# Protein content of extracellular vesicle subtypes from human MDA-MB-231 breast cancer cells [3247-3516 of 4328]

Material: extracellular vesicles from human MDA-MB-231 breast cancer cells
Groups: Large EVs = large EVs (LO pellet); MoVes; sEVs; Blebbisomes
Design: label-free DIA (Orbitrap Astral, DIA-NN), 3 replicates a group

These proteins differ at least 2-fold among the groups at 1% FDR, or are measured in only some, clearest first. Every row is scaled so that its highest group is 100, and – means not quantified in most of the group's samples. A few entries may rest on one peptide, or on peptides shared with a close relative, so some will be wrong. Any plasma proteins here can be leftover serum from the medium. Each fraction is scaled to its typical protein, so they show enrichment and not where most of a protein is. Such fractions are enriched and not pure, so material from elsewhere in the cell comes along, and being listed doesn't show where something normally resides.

| symbol | accession | protein name | Large EVs | MoVes | sEVs | Blebbisomes |
| --- | --- | --- | --- | --- | --- | --- |
| WRNIP1 | Q96S55 | ATPase WRNIP1 | 41 | 34 | 100 | 41 |
| DPYSL2 | Q16555 | Dihydropyrimidinase-related protein 2 | 100 | 48 | 73 | 54 |
| POLR3B | Q9NW08 | DNA-directed RNA polymerase III subunit RPC2 | – | 27 | 100 | 42 |
| ZDHHC3 | Q9NYG2 | Palmitoyltransferase ZDHHC3 | 44 | 100 | 19 | 55 |
| ST3GAL6 | Q9Y274 | Type 2 lactosamine alpha-2,3-sialyltransferase | 69 | 100 | 35 | 37 |
| CLCN6 | P51797 | H(+)/Cl(-) exchange transporter 6 | 28 | 31 | 100 | 41 |
| PBDC1 | Q9BVG4 | Protein PBDC1 | 100 | 64 | 46 | 80 |
| STX3 | Q13277 | Syntaxin-3 | 100 | 42 | 75 | 43 |
| LRRFIP2 | Q9Y608 | Leucine-rich repeat flightless-interacting protein 2 | 100 | 61 | 39 | 49 |
| CCM2 | Q9BSQ5 | Cerebral cavernous malformations 2 protein | 47 | 33 | 100 | 21 |
| DSTN | P60981 | Destrin | 94 | 100 | 47 | 89 |
| ATRX | P46100 | Transcriptional regulator ATRX | – | 33 | 100 | 25 |
| SERINC1 | Q9NRX5 | Serine incorporator 1 | 47 | 42 | 100 | 73 |
| EIF2B5 | Q13144 | Translation initiation factor eIF2B subunit epsilon | 50 | 64 | 100 | 85 |
| SPTLC1 | O15269 | Serine palmitoyltransferase 1 | 48 | 89 | 91 | 100 |
| EDC4 | Q6P2E9 | Enhancer of mRNA-decapping protein 4 | 40 | 50 | 100 | 63 |
| ACADL | P28330 | Long-chain specific acyl-CoA dehydrogenase, mitochondrial | 100 | 35 | – | – |
| NTN4 | Q9HB63 | Netrin-4 | – | 30 | 100 | – |
| TBC1D2B | Q9UPU7 | TBC1 domain family member 2B | 27 | 100 | 35 | 35 |
| CAMK1 | Q14012 | Calcium/calmodulin-dependent protein kinase type 1 | 44 | 94 | 53 | 100 |
| SLC25A29 | Q8N8R3 | Mitochondrial basic amino acids transporter | 35 | 100 | – | 68 |
| CDC23 | Q9UJX2 | Cell division cycle protein 23 homolog | 38 | 40 | 100 | 67 |
| BID | P55957 | BH3-interacting domain death agonist | 100 | 54 | 23 | 68 |
| LRRC1 | Q9BTT6 | Leucine-rich repeat-containing protein 1 | 39 | 95 | 49 | 100 |
| BNIP3 | Q12983 | BCL2/adenovirus E1B 19 kDa protein-interacting protein 3 | 31 | 31 | 100 | 47 |
| SLC29A2 | Q14542 | Equilibrative nucleoside transporter 2 | 62 | 37 | 100 | 71 |
| NOP14 | P78316 | Nucleolar protein 14 | – | 29 | 100 | 50 |
| FBXO45 | P0C2W1 | F-box/SPRY domain-containing protein 1 | – | 28 | 100 | 50 |
| CHST14 | Q8NCH0 | Carbohydrate sulfotransferase 14 | 61 | 100 | 47 | 37 |
| ST3GAL2 | Q16842 | CMP-N-acetylneuraminate-beta-galactosamide-alpha-2,3-sialyltransferase 2 | 59 | 100 | 45 | 33 |
| LAMA3 | Q16787 | Laminin subunit alpha-3 | 56 | 100 | 76 | 28 |
| FRG1 | Q14331 | Protein FRG1 | – | 27 | 100 | 29 |
| IKBKG | Q9Y6K9 | NF-kappa-B essential modulator | 21 | 45 | 100 | 40 |
| POLB | P06746 | DNA polymerase beta | – | – | 100 | 26 |
| TMEM131 | Q92545 | Transmembrane protein 131 | 48 | 100 | 28 | 45 |
| BAG6 | P46379 | Large proline-rich protein BAG6 | 34 | 62 | 100 | 88 |
| RHOB | P62745 | Rho-related GTP-binding protein RhoB | 44 | 44 | 100 | 47 |
| ACLY | P53396 | ATP-citrate synthase | 48 | 63 | 100 | 83 |
| CFDP1 | Q9UEE9 | Craniofacial development protein 1 | 100 | – | 46 | 23 |
| NUDCD1 | Q96RS6 | NudC domain-containing protein 1 | 46 | 77 | 100 | 81 |
| HLA-A | P04439 | HLA class I histocompatibility antigen, A alpha chain | 100 | 55 | 48 | 53 |
| CNOT1 | A5YKK6 | CCR4-NOT transcription complex subunit 1 | 45 | 65 | 100 | 100 |
| LPAR1 | Q92633 | Lysophosphatidic acid receptor 1 | 28 | 100 | 76 | 43 |
| SF3B5 | Q9BWJ5 | Splicing factor 3B subunit 5 | 100 | 32 | 51 | 66 |
| TTC27 | Q6P3X3 | Tetratricopeptide repeat protein 27 | 31 | 100 | 97 | 95 |
| TMEM143 | Q96AN5 | Transmembrane protein 143 | 38 | 100 | – | 56 |
| MBLAC2 | Q68D91 | Acyl-coenzyme A thioesterase MBLAC2 | 100 | 97 | 48 | 93 |
| TNXB | P22105 | Tenascin-X | – | 30 | 100 | 19 |
| RELA | Q04206 | Transcription factor p65 | 39 | 57 | 100 | 70 |
| TAOK1 | Q7L7X3 | Serine/threonine-protein kinase TAO1 | 43 | 74 | 100 | 54 |
| PHF1 | O43189 | PHD finger protein 1 | 73 | 100 | 80 | 31 |
| WDR35 | Q9P2L0 | WD repeat-containing protein 35 | 22 | 33 | 100 | 57 |
| ATOX1 | O00244 | Copper transport protein ATOX1 | 62 | 68 | 35 | 100 |
| GNA12 | Q03113 | Guanine nucleotide-binding protein subunit alpha-12 | 39 | 72 | 100 | 61 |
| SEC23A | Q15436 | Protein transport protein Sec23A | 65 | 40 | 100 | 47 |
| EXOC1 | Q9NV70 | Exocyst complex component 1 | 47 | 73 | 100 | 93 |
| UBTD1 | Q9HAC8 | Ubiquitin domain-containing protein 1 | 43 | 42 | 100 | 50 |
| SYNCRIP | O60506 | Heterogeneous nuclear ribonucleoprotein Q | 61 | 52 | 48 | 100 |
| GID8 | Q9NWU2 | Glucose-induced degradation protein 8 homolog | 31 | 61 | 100 | 78 |
| PLIN3 | O60664 | Perilipin-3 | 69 | 91 | 49 | 100 |
| CUEDC1 | Q9NWM3 | CUE domain-containing protein 1 | – | – | 100 | 33 |
| UBAP1 | Q9NZ09 | Ubiquitin-associated protein 1 | – | 28 | 100 | 22 |
| EPHB2 | P29323 | Ephrin type-B receptor 2 | 97 | 75 | 100 | 50 |
| SLC39A11 | Q8N1S5 | Zinc transporter ZIP11 | 43 | 40 | 28 | 100 |
| IFNGR2 | P38484 | Interferon gamma receptor 2 | 46 | 31 | 100 | 49 |
| BOP1 | Q14137 | Ribosome biogenesis protein BOP1 | 55 | 30 | 100 | 55 |
| IDI1 | Q13907 | Isopentenyl-diphosphate Delta-isomerase 1 | 88 | 100 | 44 | 70 |
| MED8 | Q96G25 | Mediator of RNA polymerase II transcription subunit 8 | – | 47 | 100 | 22 |
| CSRP2 | Q16527 | Cysteine and glycine-rich protein 2 | 79 | 100 | 61 | 25 |
| NBR1 | Q14596 | Next to BRCA1 gene 1 protein | 34 | 66 | 45 | 100 |
| UBE2I | P63279 | SUMO-conjugating enzyme UBC9 | 100 | 79 | 38 | 93 |
| SRRM1 | Q8IYB3 | Serine/arginine repetitive matrix protein 1 | 74 | 21 | 100 | 56 |
| INPP5K | Q9BT40 | Inositol polyphosphate 5-phosphatase K | 100 | 76 | 27 | 87 |
| DNAJC5 | Q9H3Z4 | DnaJ homolog subfamily C member 5 | 74 | 100 | 42 | 72 |
| BPTF | Q12830 | Nucleosome-remodeling factor subunit BPTF | 100 | 28 | 56 | 21 |
| SIN3A | Q96ST3 | Paired amphipathic helix protein Sin3a | 45 | 25 | 100 | 28 |
| GNB1L | Q9BYB4 | Guanine nucleotide-binding protein subunit beta-like protein 1 | – | 49 | 100 | 30 |
| STARD10 | Q9Y365 | START domain-containing protein 10 | 100 | 55 | 59 | 31 |
| VPS50 | Q96JG6 | Syndetin | 100 | 38 | 72 | 70 |
| ANAPC7 | Q9UJX3 | Anaphase-promoting complex subunit 7 | 50 | 43 | 100 | 61 |
| PTPN14 | Q15678 | Tyrosine-protein phosphatase non-receptor type 14 | 40 | 80 | 77 | 100 |
| MT-ND5 | P03915 | NADH-ubiquinone oxidoreductase chain 5 | 39 | 100 | – | 68 |
| JUND | P17535 | Transcription factor JunD | 61 | 25 | 100 | 21 |
| ACVR1B | P36896 | Activin receptor type-1B | – | 27 | 100 | 54 |
| MMAA | Q8IVH4 | Methylmalonic aciduria type A protein, mitochondrial | – | 100 | 21 | 59 |
| RAB23 | Q9ULC3 | Ras-related protein Rab-23 | 48 | 100 | 82 | 84 |
| ARID4B | Q4LE39 | AT-rich interactive domain-containing protein 4B | – | 25 | 100 | 77 |
| NHS | Q6T4R5 | Actin remodeling regulator NHS | – | 55 | 100 | 26 |
| TMEM177 | Q53S58 | Transmembrane protein 177 | 44 | 95 | – | 100 |
| HS3ST3B1 | Q9Y662 | Heparan sulfate glucosamine 3-O-sulfotransferase 3B1 | 38 | 42 | 100 | 41 |
| LHPP | Q9H008 | Phospholysine phosphohistidine inorganic pyrophosphate phosphatase | 100 | 95 | 23 | 67 |
| KIF20A | O95235 | Kinesin-like protein KIF20A | 29 | 92 | 68 | 100 |
| XYLT2 | Q9H1B5 | Xylosyltransferase 2 | 45 | 100 | 62 | 25 |
| EFNB1 | P98172 | Ephrin-B1 | 100 | 25 | 51 | 41 |
| PNKP | Q96T60 | Bifunctional polynucleotide phosphatase/kinase | – | 25 | 100 | 28 |
| IL27RA | Q6UWB1 | Interleukin-27 receptor subunit alpha | – | 100 | 31 | 64 |
| KIF5B | P33176 | Kinesin-1 heavy chain | 48 | 86 | 93 | 100 |
| NAGLU | P54802 | Alpha-N-acetylglucosaminidase | 100 | 97 | 40 | 46 |
| CENPB | P07199 | Major centromere autoantigen B | 85 | 26 | 100 | 42 |
| CPNE1 | Q99829 | Copine-1 | 100 | 68 | 68 | 49 |
| CHTF18 | Q8WVB6 | Chromosome transmission fidelity protein 18 homolog | – | 23 | 100 | 29 |
| KIF11 | P52732 | Kinesin-like protein KIF11 | 41 | 100 | 84 | 95 |
| GSK3B | P49841 | Glycogen synthase kinase-3 beta | 36 | 44 | 100 | 52 |
| PTK7 | Q13308 | Inactive tyrosine-protein kinase 7 | 47 | 100 | 64 | 58 |
| CDC27 | P30260 | Cell division cycle protein 27 homolog | 44 | 47 | 100 | 68 |
| VAMP4 | O75379 | Vesicle-associated membrane protein 4 | 47 | 40 | 100 | 45 |
| SLC18B1 | Q6NT16 | MFS-type transporter SLC18B1 | 100 | 28 | 73 | 56 |
| SRGAP2 | O75044 | SLIT-ROBO Rho GTPase-activating protein 2 | 52 | 47 | 100 | 37 |
| SPOUT1 | Q5T280 | 28S rRNA (uridine-N(3))-methyltransferase | 29 | 38 | 100 | 85 |
| NLRP1 | Q9C000 | NACHT, LRR and PYD domains-containing protein 1 | – | 27 | 100 | 39 |
| MGAT4B | Q9UQ53 | Alpha-1,3-mannosyl-glycoprotein 4-beta-N-acetylglucosaminyltransferase B | 88 | 100 | 60 | 39 |
| SDC2 | P34741 | Syndecan-2 | 87 | 33 | 100 | 73 |
| KRT18 | P05783 | Keratin, type I cytoskeletal 18 | 75 | 46 | 69 | 100 |
| RALB | P11234 | Ras-related protein Ral-B | 100 | 52 | 92 | 49 |
| LLGL1 | Q15334 | Lethal(2) giant larvae protein homolog 1 | 46 | 100 | 72 | 53 |
| TMEM192 | Q8IY95 | Transmembrane protein 192 | 54 | 48 | 100 | 70 |
| TNK2 | Q07912 | Activated CDC42 kinase 1 | – | 31 | 100 | 53 |
| METTL8 | Q9H825 | tRNA N(3)-cytidine methyltransferase METTL8, mitochondrial | – | 78 | 34 | 100 |
| RBM28 | Q9NW13 | RNA-binding protein 28 | 84 | 28 | 100 | 55 |
| NUDT3 | O95989 | Diphosphoinositol polyphosphate phosphohydrolase 1 | 95 | 100 | 38 | 98 |
| OVCA2 | Q8WZ82 | Esterase OVCA2 | 100 | 59 | 49 | 41 |
| SVIP | Q8NHG7 | Small VCP/p97-interacting protein | 44 | 37 | 100 | 52 |
| SGTA | O43765 | Small glutamine-rich tetratricopeptide repeat-containing protein alpha | 67 | 69 | 41 | 100 |
| NAA20 | P61599 | N-alpha-acetyltransferase 20 | 27 | 72 | 18 | 100 |
| ALYREF | Q86V81 | THO complex subunit 4 | 86 | 23 | 64 | 100 |
| CDH4 | P55283 | Cadherin-4 | 100 | 38 | 90 | 64 |
| CLIC4 | Q9Y696 | Chloride intracellular channel protein 4 | 78 | 100 | 47 | 62 |
| NOL3 | O60936 | Nucleolar protein 3 | 100 | 74 | 32 | 83 |
| FAM107B | Q9H098 | Protein FAM107B | 38 | 100 | 40 | 28 |
| RNF128 | Q8TEB7 | E3 ubiquitin-protein ligase RNF128 | 83 | 100 | 25 | – |
| PPP3CA | Q08209 | Protein phosphatase 3 catalytic subunit alpha | 100 | 71 | 49 | 88 |
| LIMA1 | Q9UHB6 | LIM domain and actin-binding protein 1 | 100 | 45 | 27 | 29 |
| UBE3B | Q7Z3V4 | Ubiquitin-protein ligase E3B | 33 | 63 | 100 | 68 |
| CYP2U1 | Q7Z449 | Cytochrome P450 2U1 | 100 | 62 | 35 | 100 |
| GSTZ1 | O43708 | Maleylacetoacetate isomerase | 48 | 100 | 45 | 55 |
| TUBG1 | P23258 | Tubulin gamma-1 chain | 72 | 48 | 100 | 78 |
| PLAU | P00749 | Urokinase-type plasminogen activator | 82 | 47 | 100 | 56 |
| NDUFA7 | O95182 | NADH dehydrogenase [ubiquinone] 1 alpha subcomplex subunit 7 | 42 | 100 | – | 87 |
| DDX6 | P26196 | Probable ATP-dependent RNA helicase DDX6 | 47 | 75 | 100 | 88 |
| BAIAP2 | Q9UQB8 | BAR/IMD domain-containing adapter protein 2 | 41 | 77 | 100 | 42 |
| RNF11 | Q9Y3C5 | RING finger protein 11 | 50 | 25 | 100 | 44 |
| ALG11 | Q2TAA5 | GDP-Man:Man(3)GlcNAc(2)-PP-Dol alpha-1,2-mannosyltransferase | 62 | 85 | 38 | 100 |
| SHBG | P04278 | Sex hormone-binding globulin | 100 | – | 27 | – |
| CD59 | P13987 | CD59 glycoprotein | 72 | 100 | 60 | 49 |
| MICAL1 | Q8TDZ2 | [F-actin]-monooxygenase MICAL1 | 29 | 32 | 100 | 35 |
| ATG12 | O94817 | Ubiquitin-like protein ATG12 | 23 | 100 | 53 | 84 |
| ATP6V0A1 | Q93050 | V-type proton ATPase 116 kDa subunit a 1 | 90 | 100 | 49 | 75 |
| UFD1 | Q92890 | Ubiquitin recognition factor in ER-associated degradation protein 1 | 100 | 78 | 42 | 85 |
| DCAF7 | P61962 | DDB1- and CUL4-associated factor 7 | 29 | 38 | 100 | 37 |
| SCPEP1 | Q9HB40 | Retinoid-inducible serine carboxypeptidase | 100 | 41 | 47 | 42 |
| TAF5 | Q15542 | Transcription initiation factor TFIID subunit 5 | – | – | 100 | 19 |
| NEURL4 | Q96JN8 | Neuralized-like protein 4 | – | 41 | 100 | 30 |
| COMMD7 | Q86VX2 | COMM domain-containing protein 7 | 34 | 98 | 72 | 100 |
| FRMD8 | Q9BZ67 | FERM domain-containing protein 8 | 47 | 59 | 100 | 50 |
| RO60 | P10155 | RNA-binding protein RO60 | 100 | 68 | 45 | 84 |
| SCRN2 | Q96FV2 | Secernin-2 | 71 | 48 | 100 | 36 |
| TXNDC9 | O14530 | Thioredoxin domain-containing protein 9 | 79 | 41 | 100 | 64 |
| CORO1A | P31146 | Coronin-1A | 41 | 44 | 100 | 42 |
| MED10 | Q9BTT4 | Mediator of RNA polymerase II transcription subunit 10 | – | – | 100 | 23 |
| BAG5 | Q9UL15 | BAG family molecular chaperone regulator 5 | 71 | 60 | 100 | 38 |
| GTF2F2 | P13984 | General transcription factor IIF subunit 2 | 57 | 19 | 100 | 49 |
| FRYL | O94915 | Protein furry homolog-like | 46 | 57 | 100 | 55 |
| TIMP3 | P35625 | Metalloproteinase inhibitor 3 | 46 | 70 | 100 | 47 |
| CMKLR2 | P46091 | Chemerin-like receptor 2 | – | 24 | 100 | 67 |
| SCRN1 | Q12765 | Secernin-1 | 64 | 100 | 48 | 93 |
| ST6GALNAC4 | Q9H4F1 | Alpha-N-acetyl-neuraminyl-2,3-beta-galactosyl-1,3-N-acetyl-galactosaminide alpha-2,6-sialyltransferase | 42 | 100 | 37 | 65 |
| RNF167 | Q9H6Y7 | E3 ubiquitin-protein ligase RNF167 | 54 | 42 | 100 | 59 |
| PHAX | Q9H814 | Phosphorylated adapter RNA export protein | 100 | 30 | 60 | 47 |
| CHSY1 | Q86X52 | Chondroitin sulfate synthase 1 | 89 | 100 | 37 | 38 |
| VAPB | O95292 | Vesicle-associated membrane protein-associated protein B/C | 74 | 97 | 36 | 100 |
| WBP2 | Q969T9 | WW domain-binding protein 2 | 45 | 44 | 100 | 79 |
| PTPRF | P10586 | Receptor-type tyrosine-protein phosphatase F | 42 | 74 | 73 | 100 |
| RNF40 | O75150 | E3 ubiquitin-protein ligase BRE1B | 75 | 100 | 62 | 31 |
| TNFRSF1A | P19438 | Tumor necrosis factor receptor superfamily member 1A | 35 | 29 | 100 | 67 |
| RRAGA | Q7L523 | Ras-related GTP-binding protein A | 45 | 57 | 100 | 49 |
| ZNF622 | Q969S3 | Cytoplasmic 60S subunit biogenesis factor ZNF622 | 93 | 46 | 100 | 36 |
| TMEM106A | Q96A25 | Transmembrane protein 106A | 25 | 36 | 100 | 54 |
| BNIP2 | Q12982 | BCL2/adenovirus E1B 19 kDa protein-interacting protein 2 | 96 | 72 | 35 | 100 |
| PLD1 | Q13393 | Phospholipase D1 | 34 | 59 | 100 | 64 |
| PDCD4 | Q53EL6 | Programmed cell death protein 4 | 58 | 35 | 100 | 40 |
| MIX23 | Q4VC31 | Protein MIX23 | 30 | 100 | – | 47 |
| SLC43A2 | Q8N370 | Large neutral amino acids transporter small subunit 4 | – | 40 | 100 | 29 |
| HYPK | Q9NX55 | Huntingtin-interacting protein K | 58 | 95 | 27 | 100 |
| PPP1R14B | Q96C90 | Protein phosphatase 1 regulatory subunit 14B | – | – | 100 | 19 |
| CD83 | Q01151 | CD83 antigen | 40 | 52 | 95 | 100 |
| PANK4 | Q9NVE7 | 4'-phosphopantetheine phosphatase | – | 46 | 100 | 44 |
| MAN2B1 | O00754 | Lysosomal alpha-mannosidase | 88 | 90 | 43 | 100 |
| MRM2 | Q9UI43 | rRNA methyltransferase 2, mitochondrial | – | 100 | 20 | 37 |
| TATDN1 | Q6P1N9 | Deoxyribonuclease TATDN1 | 72 | 100 | 31 | 52 |
| CNDP2 | Q96KP4 | Cytosolic non-specific dipeptidase | 100 | 86 | 47 | 78 |
| ZC3HAV1 | Q7Z2W4 | Zinc finger CCCH-type antiviral protein 1 | 46 | 64 | 100 | 62 |
| PSENEN | Q9NZ42 | Gamma-secretase subunit PEN-2 | 100 | 51 | 31 | 44 |
| CRNKL1 | Q9BZJ0 | Crooked neck-like protein 1 | – | 34 | 100 | 43 |
| KPNA6 | O60684 | Importin subunit alpha-7 | 48 | 87 | 86 | 100 |
| ANO8 | Q9HCE9 | Anoctamin-8 | – | 100 | 27 | 96 |
| UBE2J1 | Q9Y385 | Ubiquitin-conjugating enzyme E2 J1 | 100 | 44 | 21 | 48 |
| TRUB1 | Q8WWH5 | Pseudouridylate synthase TRUB1 | 89 | 100 | 36 | 69 |
| SLTM | Q9NWH9 | SAFB-like transcription modulator | – | – | 100 | 24 |
| LMBRD2 | Q68DH5 | G-protein coupled receptor-associated protein LMBRD2 | 100 | 35 | 45 | 36 |
| SUGP2 | Q8IX01 | SURP and G-patch domain-containing protein 2 | 100 | 22 | 47 | 31 |
| UHRF1 | Q96T88 | E3 ubiquitin-protein ligase UHRF1 | 100 | 25 | 66 | 41 |
| NOB1 | Q9ULX3 | RNA-binding protein NOB1 | – | 23 | 100 | 54 |
| PHYHD1 | Q5SRE7 | Phytanoyl-CoA dioxygenase domain-containing protein 1 | 100 | 46 | 44 | 58 |
| TNPO3 | Q9Y5L0 | Transportin-3 | 48 | 84 | 94 | 100 |
| STK26 | Q9P289 | Serine/threonine-protein kinase 26 | 67 | 99 | 100 | 42 |
| MTR | Q99707 | Methionine synthase | 31 | 87 | 100 | 88 |
| FKTN | O75072 | Ribitol-5-phosphate transferase FKTN | 100 | 57 | 22 | 27 |
| RNF14 | Q9UBS8 | E3 ubiquitin-protein ligase RNF14 | – | 77 | 42 | 100 |
| F2RL3 | Q96RI0 | Proteinase-activated receptor 4 | 100 | 49 | 48 | 86 |
| IFITM3 | Q01628 | Interferon-induced transmembrane protein 3 | 34 | 56 | 100 | 75 |
| TTC7B | Q86TV6 | Tetratricopeptide repeat protein 7B | 44 | 100 | 69 | 47 |
| PTPRM | P28827 | Receptor-type tyrosine-protein phosphatase mu | 42 | 87 | 85 | 100 |
| GTF3C1 | Q12789 | General transcription factor 3C polypeptide 1 | 100 | 38 | 51 | 27 |
| WDR62 | O43379 | WD repeat-containing protein 62 | 37 | 68 | 100 | 99 |
| S100A6 | P06703 | Protein S100-A6 | 98 | 100 | 30 | 80 |
| PABPN1 | Q86U42 | Polyadenylate-binding protein 2 | – | 41 | 97 | 100 |
| SF1 | Q15637 | Splicing factor 1 | 89 | 34 | 100 | 67 |
| VPS13C | Q709C8 | Intermembrane lipid transfer protein VPS13C | 100 | 59 | 47 | 87 |
| MCMBP | Q9BTE3 | Mini-chromosome maintenance complex-binding protein | 45 | 66 | 100 | 85 |
| LRRC8E | Q6NSJ5 | Volume-regulated anion channel subunit LRRC8E | 57 | 100 | 46 | 86 |
| SLC8B1 | Q6J4K2 | Mitochondrial sodium/calcium exchanger protein | – | 29 | 100 | 34 |
| CD22 | P20273 | B-cell receptor CD22 | 92 | 100 | 39 | 78 |
| SMARCB1 | Q12824 | SWI/SNF-related matrix-associated actin-dependent regulator of chromatin subfamily B member 1 | – | – | 100 | 28 |
| RNF5 | Q99942 | E3 ubiquitin-protein ligase RNF5 | 52 | 29 | 100 | 100 |
| BACE2 | Q9Y5Z0 | Beta-secretase 2 | 49 | 63 | 82 | 100 |
| MED30 | Q96HR3 | Mediator of RNA polymerase II transcription subunit 30 | – | 34 | 100 | 46 |
| NUP188 | Q5SRE5 | Nucleoporin NUP188 | 40 | 72 | 52 | 100 |
| DNAJC9 | Q8WXX5 | DnaJ homolog subfamily C member 9 | 90 | 65 | 44 | 100 |
| MFN2 | O95140 | Mitofusin-2 | 100 | 32 | – | 42 |
| XPO7 | Q9UIA9 | Exportin-7 | 42 | 56 | 100 | 65 |
| ACHE | P22303 | Acetylcholinesterase | 75 | 53 | 100 | 29 |
| ANKFY1 | Q9P2R3 | Rabankyrin-5 | 49 | 44 | 100 | 43 |
| SRBD1 | Q8N5C6 | S1 RNA-binding domain-containing protein 1 | 68 | 25 | 100 | 62 |
| ACIN1 | Q9UKV3 | Apoptotic chromatin condensation inducer in the nucleus | 49 | 30 | 100 | 62 |
| ERCC6L | Q2NKX8 | DNA excision repair protein ERCC-6-like | 29 | 99 | 88 | 100 |
| SDE2 | Q6IQ49 | Splicing regulator SDE2 | – | 29 | 100 | – |
| TNKS1BP1 | Q9C0C2 | 182 kDa tankyrase-1-binding protein | 93 | 56 | 100 | 39 |
| TM7SF3 | Q9NS93 | Transmembrane 7 superfamily member 3 | 45 | 54 | 100 | 62 |
| USP5 | P45974 | Ubiquitin carboxyl-terminal hydrolase 5 | 49 | 100 | 85 | 95 |
| ADI1 | Q9BV57 | Acireductone dioxygenase | 62 | 73 | 40 | 100 |
| NCS1 | P62166 | Neuronal calcium sensor 1 | 100 | 68 | 64 | 44 |
| MORC3 | Q14149 | MORC family CW-type zinc finger protein 3 | – | 34 | 100 | 30 |
| DDAH2 | O95865 | Putative hydrolase DDAH2 | 100 | 70 | 49 | 50 |
| CARM1 | Q86X55 | Histone-arginine methyltransferase CARM1 | 45 | 50 | 100 | 59 |
| CD58 | P19256 | Lymphocyte function-associated antigen 3 | 100 | 56 | 55 | 42 |
| NDUFAB1 | O14561 | Acyl carrier protein, mitochondrial | 63 | 100 | – | 39 |
| ADRB2 | P07550 | Beta-2 adrenergic receptor | 34 | 61 | 100 | 39 |
| DBI | P07108 | Acyl-CoA-binding protein | 100 | 39 | 43 | 76 |
| ATG16L1 | Q676U5 | Autophagy-related protein 16-1 | 38 | 45 | 100 | 43 |
| PAH | P00439 | Phenylalanine-4-hydroxylase | – | 100 | 24 | 31 |
| SARNP | P82979 | SAP domain-containing ribonucleoprotein | – | – | 100 | 25 |
| MSTO1 | Q9BUK6 | Protein misato homolog 1 | 26 | 50 | 100 | 52 |
| NEU3 | Q9UQ49 | Sialidase-3 | 33 | 56 | 100 | 66 |
| SORD | Q00796 | Sorbitol dehydrogenase | 95 | 100 | 44 | 94 |
| PYGB | P11216 | Glycogen phosphorylase, brain form | 66 | 48 | 100 | 63 |
| PRRC2C | Q9Y520 | Protein PRRC2C | 82 | 30 | 100 | 23 |
| NUDCD2 | Q8WVJ2 | NudC domain-containing protein 2 | 36 | 100 | 91 | 90 |
| RASA1 | P20936 | Ras GTPase-activating protein 1 | 46 | 95 | 100 | 92 |
| UBAP2L | Q14157 | Ubiquitin-associated protein 2-like | 25 | 58 | 100 | 54 |
| TRRAP | Q9Y4A5 | Transformation/transcription domain-associated protein | 43 | 33 | 100 | 44 |
| CARHSP1 | Q9Y2V2 | Calcium-regulated heat-stable protein 1 | 46 | 89 | 100 | 66 |
| CMPK1 | P30085 | UMP-CMP kinase | 48 | 100 | 47 | 72 |
| POLR3A | O14802 | DNA-directed RNA polymerase III subunit RPC1 | – | 21 | 100 | 28 |
| SRP14 | P37108 | Signal recognition particle 14 kDa protein | 56 | 34 | 50 | 100 |
| NUDT1 | P36639 | Oxidized purine nucleoside triphosphate hydrolase | – | 91 | 33 | 100 |
| NUP133 | Q8WUM0 | Nuclear pore complex protein Nup133 | 60 | 38 | 100 | 73 |
| GLT8D1 | Q68CQ7 | Glycosyltransferase 8 domain-containing protein 1 | 45 | 100 | 60 | 79 |
| SLC16A3 | O15427 | Monocarboxylate transporter 4 | 97 | 100 | 46 | 64 |
| AURKB | Q96GD4 | Aurora kinase B | 57 | 92 | 38 | 100 |
| NUP88 | Q99567 | Nuclear pore complex protein Nup88 | 46 | 72 | 70 | 100 |